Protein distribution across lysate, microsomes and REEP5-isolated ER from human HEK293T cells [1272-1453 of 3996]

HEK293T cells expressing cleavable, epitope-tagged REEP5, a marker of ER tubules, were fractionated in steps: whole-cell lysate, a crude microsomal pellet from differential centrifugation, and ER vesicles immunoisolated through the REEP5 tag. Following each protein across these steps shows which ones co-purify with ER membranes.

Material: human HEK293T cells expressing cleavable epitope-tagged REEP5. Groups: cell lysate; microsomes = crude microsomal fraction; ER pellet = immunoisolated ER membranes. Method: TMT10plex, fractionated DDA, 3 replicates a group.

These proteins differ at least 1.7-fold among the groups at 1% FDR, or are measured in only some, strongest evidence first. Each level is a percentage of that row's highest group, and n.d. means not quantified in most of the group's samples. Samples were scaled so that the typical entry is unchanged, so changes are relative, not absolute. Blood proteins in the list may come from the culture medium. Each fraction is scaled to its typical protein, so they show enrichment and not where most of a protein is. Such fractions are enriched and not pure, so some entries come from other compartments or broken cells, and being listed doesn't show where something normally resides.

| gene name | accession | description | cell lysate | microsomes | ER pellet |
| --- | --- | --- | --- | --- | --- |
| GSTO1 | P78417 | Glutathione S-transferase omega-1 | 28 | 28 | 100 |
| RALB | P11234 | Ras-related protein Ral-B | 22 | 49 | 100 |
| DCXR | Q7Z4W1 | L-xylulose reductase | 29 | 24 | 100 |
| IMP3 | Q9NV31 | U3 small nucleolar ribonucleoprotein protein IMP3 | 18 | 41 | 100 |
| GLI3 | P10071 | Transcriptional activator GLI3 | 30 | 31 | 100 |
| RPS3A | P61247 | Small ribosomal subunit protein eS1 | 19 | 100 | 62 |
| LRRC8A | Q8IWT6 | Volume-regulated anion channel subunit LRRC8A | 25 | 48 | 100 |
| TYRO3 | Q06418 | Tyrosine-protein kinase receptor TYRO3 | 25 | 55 | 100 |
| TRMT11 | Q7Z4G4 | tRNA (guanine(10)-N(2))-methyltransferase TRMT11 | 100 | 53 | 22 |
| AAMP | Q13685 | Angio-associated migratory cell protein | 100 | 67 | 26 |
| PPT2 | Q9UMR5 | Lysosomal thioesterase PPT2 | 17 | 32 | 100 |
| SLC29A1 | Q99808 | Equilibrative nucleoside transporter 1 | 17 | 48 | 100 |
| SPIRE1 | Q08AE8 | Protein spire homolog 1 | 25 | 33 | 100 |
| LMNB1 | P20700 | Lamin-B1 | 17 | 44 | 100 |
| DIP2A | Q14689 | Disco-interacting protein 2 homolog A | 100 | 90 | 30 |
| EMILIN2 | Q9BXX0 | EMILIN-2 | 13 | 27 | 100 |
| RPL34 | P49207 | Large ribosomal subunit protein eL34 | 17 | 100 | 21 |
| KIDINS220 | Q9ULH0 | Kinase D-interacting substrate of 220 kDa | 17 | 53 | 100 |
| PLD3 | Q8IV08 | 5'-3' exonuclease PLD3 | 25 | 48 | 100 |
| KLHL12 | Q53G59 | Kelch-like protein 12 | 25 | 44 | 100 |
| PDLIM1 | O00151 | PDZ and LIM domain protein 1 | 100 | 89 | 24 |
| FAT4 | Q6V0I7 | Protocadherin Fat 4 | 23 | 34 | 100 |
| MEGF10 | Q96KG7 | Multiple epidermal growth factor-like domains protein 10 | 18 | 39 | 100 |
| SAMD1 | Q6SPF0 | Sterile alpha motif domain-containing protein 1 | 24 | 25 | 100 |
| HNRNPA2B1 | P22626 | Heterogeneous nuclear ribonucleoproteins A2/B1 | 59 | 100 | 12 |
| PPP3CA | Q08209 | Protein phosphatase 3 catalytic subunit alpha | 100 | 71 | 27 |
| SIRPA | P78324 | Tyrosine-protein phosphatase non-receptor type substrate 1 | 21 | 37 | 100 |
| SLC18B1 | Q6NT16 | MFS-type transporter SLC18B1 | 20 | 33 | 100 |
| SUCLG2 | Q96I99 | Succinate--CoA ligase [GDP-forming] subunit beta, mitochondrial | 100 | 25 | 17 |
| RPL13A | P40429 | Large ribosomal subunit protein uL13 | 19 | 100 | 18 |
| NFKB2 | Q00653 | Nuclear factor NF-kappa-B p100 subunit | 26 | 41 | 100 |
| STX16 | O14662 | Syntaxin-16 | 22 | 51 | 100 |
| UBXN7 | O94888 | UBX domain-containing protein 7 | 100 | 55 | 24 |
| STEEP1 | Q9H5V9 | STING ER exit protein | 100 | 97 | 28 |
| PTPRG | P23470 | Receptor-type tyrosine-protein phosphatase gamma | 21 | 40 | 100 |
| BTBD1 | Q9H0C5 | BTB/POZ domain-containing protein 1 | 27 | 100 | 55 |
| TNFRSF10D | Q9UBN6 | Tumor necrosis factor receptor superfamily member 10D | 23 | 69 | 100 |
| LMNB2 | Q03252 | Lamin-B2 | 17 | 42 | 100 |
| EEF1B2 | P24534 | Elongation factor 1-beta | 100 | 99 | 25 |
| LHFPL2 | Q6ZUX7 | LHFPL tetraspan subfamily member 2 protein | 21 | 40 | 100 |
| SYPL1 | Q16563 | Synaptophysin-like protein 1 | 27 | 72 | 100 |
| SRSF11 | Q05519 | Serine/arginine-rich splicing factor 11 | 100 | 69 | 24 |
| GAPDH | P04406 | Glyceraldehyde-3-phosphate dehydrogenase | 100 | 77 | 25 |
| STAG2 | Q8N3U4 | Cohesin subunit SA-2 | 100 | 55 | 26 |
| ATP5F1D | P30049 | ATP synthase F(1) complex subunit delta, mitochondrial | 100 | 30 | 13 |
| KBTBD8 | Q8NFY9 | Kelch repeat and BTB domain-containing protein 8 | 28 | 28 | 100 |
| UBE2V1 | Q13404 | Ubiquitin-conjugating enzyme E2 variant 1 | 100 | 67 | 29 |
| OSBPL1A | Q9BXW6 | Oxysterol-binding protein-related protein 1 | 24 | 39 | 100 |
| TPM4 | P67936 | Tropomyosin alpha-4 chain | 71 | 100 | 26 |
| VIM | P08670 | Vimentin | 20 | 100 | 31 |
| FLT1 | P17948 | Vascular endothelial growth factor receptor 1 | 18 | 38 | 100 |
| LUC7L2 | Q9Y383 | Putative RNA-binding protein Luc7-like 2 | 100 | 63 | 24 |
| HMGB3 | O15347 | High mobility group protein B3 | 30 | 100 | 28 |
| SLC38A1 | Q9H2H9 | Sodium-coupled neutral amino acid symporter 1 | 24 | 38 | 100 |
| CYFIP2 | Q96F07 | Cytoplasmic FMR1-interacting protein 2 | 100 | 84 | 28 |
| ACTBL2 | Q562R1 | Beta-actin-like protein 2 | 39 | 100 | 14 |
| ALDOC | P09972 | Fructose-bisphosphate aldolase C | 100 | 75 | 27 |
| NSF | P46459 | Vesicle-fusing ATPase | 26 | 100 | 86 |
| RBM8A | Q9Y5S9 | RNA-binding protein 8A | 55 | 100 | 22 |
| RUSC1 | Q9BVN2 | AP-4 complex accessory subunit RUSC1 | 24 | 68 | 100 |
| HSPD1 | P10809 | 60 kDa heat shock protein, mitochondrial | 100 | 20 | 20 |
| TFRC | P02786 | Transferrin receptor protein 1 | 22 | 94 | 100 |
| RPL14 | P50914 | Large ribosomal subunit protein eL14 | 19 | 100 | 29 |
| MTRF1L | Q9UGC7 | Peptide chain release factor 1-like, mitochondrial | 23 | 50 | 100 |
| GPR107 | Q5VW38 | Protein GPR107 | 24 | 50 | 100 |
| XPNPEP3 | Q9NQH7 | Xaa-Pro aminopeptidase 3 | 100 | 52 | 17 |
| ADCY9 | O60503 | Adenylate cyclase type 9 | 25 | 48 | 100 |
| PFN1 | P07737 | Profilin-1 | 100 | 82 | 27 |
| HRAS | P01112 | GTPase HRas | 21 | 49 | 100 |
| GFUS | Q13630 | GDP-L-fucose synthase | 100 | 61 | 25 |
| STRBP | Q96SI9 | Spermatid perinuclear RNA-binding protein | 46 | 100 | 18 |
| HEXIM1 | O94992 | Protein HEXIM1 | 100 | 77 | 25 |
| REXO2 | Q9Y3B8 | Oligoribonuclease, mitochondrial | 100 | 64 | 25 |
| CHEK2 | O96017 | Serine/threonine-protein kinase Chk2 | 100 | 62 | 23 |
| CRKL | P46109 | Crk-like protein | 29 | 41 | 100 |
| MOXD1 | Q6UVY6 | DBH-like monooxygenase protein 1 | 22 | 38 | 100 |
| TNFRSF21 | O75509 | Tumor necrosis factor receptor superfamily member 21 | 27 | 40 | 100 |
| FLT4 | P35916 | Vascular endothelial growth factor receptor 3 | 23 | 49 | 100 |
| TMEM134 | Q9H6X4 | Transmembrane protein 134 | 21 | 93 | 100 |
| TRAPPC2L | Q9UL33 | Trafficking protein particle complex subunit 2-like protein | 100 | 70 | 28 |
| SHKBP1 | Q8TBC3 | SH3KBP1-binding protein 1 | 96 | 100 | 28 |
| WTAP | Q15007 | Pre-mRNA-splicing regulator WTAP | 100 | 64 | 28 |
| CTTNBP2NL | Q9P2B4 | CTTNBP2 N-terminal-like protein | 100 | 66 | 29 |
| SLC39A14 | Q15043 | Metal cation symporter ZIP14 | 19 | 50 | 100 |
| NSMCE2 | Q96MF7 | E3 SUMO-protein ligase NSE2 | 100 | 71 | 29 |
| AP3S1 | Q92572 | AP-3 complex subunit sigma-1 | 100 | 81 | 28 |
| ECE1 | P42892 | Endothelin-converting enzyme 1 | 21 | 74 | 100 |
| CREB3L2 | Q70SY1 | Cyclic AMP-responsive element-binding protein 3-like protein 2 | 18 | 100 | 35 |
| VPS29 | Q9UBQ0 | Vacuolar protein sorting-associated protein 29 | 100 | 94 | 29 |
| PAIP1 | Q9H074 | Polyadenylate-binding protein-interacting protein 1 | 100 | 70 | 25 |
| SIX5 | Q8N196 | Homeobox protein SIX5 | 100 | 71 | 28 |
| PCM1 | Q15154 | Pericentriolar material 1 protein | 29 | 100 | 69 |
| EIF5A | P63241 | Eukaryotic translation initiation factor 5A-1 | 100 | 88 | 26 |
| B4GALNT3 | Q6L9W6 | Beta-1,4-N-acetylgalactosaminyltransferase 3 | 25 | 46 | 100 |
| RPL27A | P46776 | Large ribosomal subunit protein uL15 | 20 | 100 | 31 |
| STEAP3 | Q658P3 | Metalloreductase STEAP3 | 26 | 100 | 87 |
| CCDC61 | Q9Y6R9 | Centrosomal protein CCDC61 | 29 | 100 | 68 |
| PMVK | Q15126 | Phosphomevalonate kinase | 34 | 32 | 100 |
| WDR70 | Q9NW82 | WD repeat-containing protein 70 | 100 | 66 | 30 |
| CDR2 | Q01850 | Cerebellar degeneration-related protein 2 | 27 | 65 | 100 |
| ZFX | P17010 | Zinc finger X-chromosomal protein | 28 | 100 | 48 |
| GNPTG | Q9UJJ9 | N-acetylglucosamine-1-phosphotransferase subunit gamma | 21 | 73 | 100 |
| MAPK7 | Q13164 | Mitogen-activated protein kinase 7 | 36 | 28 | 100 |
| TRUB1 | Q8WWH5 | Pseudouridylate synthase TRUB1 | 100 | 64 | 31 |
| ATP6V0A1 | Q93050 | V-type proton ATPase 116 kDa subunit a 1 | 25 | 72 | 100 |
| RPL36AL | Q969Q0 | Ribosomal protein eL42-like | 19 | 100 | 19 |
| CELSR2 | Q9HCU4 | Cadherin EGF LAG seven-pass G-type receptor 2 | 31 | 34 | 100 |
| CNOT11 | Q9UKZ1 | CCR4-NOT transcription complex subunit 11 | 100 | 91 | 33 |
| CILP2 | Q8IUL8 | Cartilage intermediate layer protein 2 | 24 | 37 | 100 |
| BMI1 | P35226 | Polycomb complex protein BMI-1 | 100 | 92 | 28 |
| THOC7 | Q6I9Y2 | THO complex subunit 7 | 62 | 100 | 27 |
| RPL36A | P83881 | Large ribosomal subunit protein eL42 | 19 | 100 | 20 |
| IFRD2 | Q12894 | Interferon-related developmental regulator 2 | 100 | 59 | 26 |
| SDCCAG8 | Q86SQ7 | Serologically defined colon cancer antigen 8 | 26 | 29 | 100 |
| TK1 | P04183 | Thymidine kinase, cytosolic | 100 | 62 | 27 |
| REXO4 | Q9GZR2 | RNA exonuclease 4 | 18 | 71 | 100 |
| ST13 | P50502 | Hsc70-interacting protein | 100 | 57 | 26 |
| MINDY3 | Q9H8M7 | Ubiquitin carboxyl-terminal hydrolase MINDY-3 | 36 | 24 | 100 |
| TMEM237 | Q96Q45 | Transmembrane protein 237 | 24 | 55 | 100 |
| GYS1 | P13807 | Glycogen [starch] synthase, muscle | 26 | 100 | 62 |
| LIPA | P38571 | Lysosomal acid lipase/cholesteryl ester hydrolase | 30 | 49 | 100 |
| GPT2 | Q8TD30 | Alanine aminotransferase 2 | 100 | 25 | 17 |
| DCBLD2 | Q96PD2 | Discoidin, CUB and LCCL domain-containing protein 2 | 16 | 41 | 100 |
| STX4 | Q12846 | Syntaxin-4 | 19 | 48 | 100 |
| ITGA6 | P23229 | Integrin alpha-6 | 22 | 53 | 100 |
| ZCRB1 | Q8TBF4 | Zinc finger CCHC-type and RNA-binding motif-containing protein 1 | 24 | 100 | 18 |
| STX12 | Q86Y82 | Syntaxin-12 | 25 | 93 | 100 |
| ATP8A1 | Q9Y2Q0 | Phospholipid-transporting ATPase IA | 26 | 87 | 100 |
| EEF1A2 | Q05639 | Elongation factor 1-alpha 2 | 100 | 90 | 23 |
| MIEF1 | Q9NQG6 | Mitochondrial dynamics protein MIEF1 | 24 | 33 | 100 |
| CDC20 | Q12834 | Cell division cycle protein 20 homolog | 100 | 82 | 29 |
| ACTC1 | P68032 | Actin, alpha cardiac muscle 1 | 38 | 100 | 14 |
| TMEM63B | Q5T3F8 | Mechanosensitive cation channel TMEM63B | 24 | 84 | 100 |
| ACTA1 | P68133 | Actin, alpha skeletal muscle | 38 | 100 | 14 |
| PHGDH | O43175 | D-3-phosphoglycerate dehydrogenase | 100 | 77 | 30 |
| DCP2 | Q8IU60 | m7GpppN-mRNA hydrolase | 29 | 100 | 37 |
| RPL30 | P62888 | Large ribosomal subunit protein eL30 | 17 | 100 | 21 |
| NUP43 | Q8NFH3 | Nucleoporin Nup43 | 30 | 32 | 100 |
| CSE1L | P55060 | Exportin-2 | 100 | 60 | 27 |
| PIP5K1C | O60331 | Phosphatidylinositol 4-phosphate 5-kinase type-1 gamma | 100 | 67 | 31 |
| RFC2 | P35250 | Replication factor C subunit 2 | 100 | 75 | 29 |
| ABCC5 | O15440 | ATP-binding cassette sub-family C member 5 | 22 | 91 | 100 |
| CS | O75390 | Citrate synthase, mitochondrial | 100 | 31 | 25 |
| ACSF3 | Q4G176 | Malonate--CoA ligase ACSF3, mitochondrial | 35 | 22 | 100 |
| ATP6V1D | Q9Y5K8 | V-type proton ATPase subunit D | 28 | 46 | 100 |
| DNAJC13 | O75165 | DnaJ homolog subfamily C member 13 | 27 | 89 | 100 |
| KIAA0319L | Q8IZA0 | Dyslexia-associated protein KIAA0319-like protein | 27 | 83 | 100 |
| PA2G4 | Q9UQ80 | Proliferation-associated protein 2G4 | 100 | 92 | 31 |
| OCA2 | Q04671 | P protein | 26 | 30 | 100 |
| RAB5A | P20339 | Ras-related protein Rab-5A | 25 | 40 | 100 |
| PPIL4 | Q8WUA2 | Peptidyl-prolyl cis-trans isomerase-like 4 | 100 | 69 | 30 |
| HPCAL1 | P37235 | Hippocalcin-like protein 1 | 100 | 74 | 32 |
| TPGS1 | Q6ZTW0 | Tubulin polyglutamylase complex subunit 1 | 30 | 73 | 100 |
| NUDT3 | O95989 | Diphosphoinositol polyphosphate phosphohydrolase 1 | 100 | 68 | 28 |
| RAB11FIP1 | Q6WKZ4 | Rab11 family-interacting protein 1 | 29 | 100 | 48 |
| SNRPB2 | P08579 | U2 small nuclear ribonucleoprotein B'' | 52 | 100 | 21 |
| SLC6A8 | P48029 | Sodium- and chloride-dependent creatine transporter 1 | 23 | 30 | 100 |
| PABPC1 | P11940 | Polyadenylate-binding protein 1 | 25 | 100 | 25 |
| ORC4 | O43929 | Origin recognition complex subunit 4 | 100 | 66 | 30 |
| CCT8 | P50990 | T-complex protein 1 subunit theta | 54 | 100 | 28 |
| TMEM163 | Q8TC26 | Transmembrane protein 163 | 25 | 64 | 100 |
| CCDC71 | Q8IV32 | Coiled-coil domain-containing protein 71 | 26 | 38 | 100 |
| PNKP | Q96T60 | Bifunctional polynucleotide phosphatase/kinase | 100 | 92 | 32 |
| PSIP1 | O75475 | PC4 and SFRS1-interacting protein | 28 | 34 | 100 |
| IFNGR1 | P15260 | Interferon gamma receptor 1 | 31 | 72 | 100 |
| PM20D2 | Q8IYS1 | Xaa-Arg dipeptidase | 100 | 72 | 29 |
| RPL3 | P39023 | Large ribosomal subunit protein uL3 | 20 | 100 | 17 |
| KIAA0753 | Q2KHM9 | Protein moonraker | 30 | 100 | 62 |
| GLE1 | Q53GS7 | mRNA export factor GLE1 | 20 | 72 | 100 |
| WAC | Q9BTA9 | WW domain-containing adapter protein with coiled-coil | 100 | 64 | 22 |
| RPS6KB1 | P23443 | Ribosomal protein S6 kinase beta-1 | 100 | 52 | 23 |
| ATP7B | P35670 | Copper-transporting ATPase 2 | 29 | 67 | 100 |
| MTERF4 | Q7Z6M4 | Transcription termination factor 4, mitochondrial | 100 | 25 | 19 |
| SORT1 | Q99523 | Sortilin | 25 | 75 | 100 |
| ARSB | P15848 | Arylsulfatase B | 25 | 40 | 100 |
| NECTIN2 | Q92692 | Nectin-2 | 26 | 48 | 100 |
| ARL2BP | Q9Y2Y0 | ADP-ribosylation factor-like protein 2-binding protein | 100 | 61 | 28 |
| SRSF3 | P84103 | Serine/arginine-rich splicing factor 3 | 21 | 100 | 16 |
| RPL12 | P30050 | Large ribosomal subunit protein uL11 | 18 | 75 | 100 |
| LRP4 | O75096 | Low-density lipoprotein receptor-related protein 4 | 31 | 54 | 100 |
| CCT7 | Q99832 | T-complex protein 1 subunit eta | 58 | 100 | 27 |
| RAB11FIP5 | Q9BXF6 | Rab11 family-interacting protein 5 | 29 | 100 | 52 |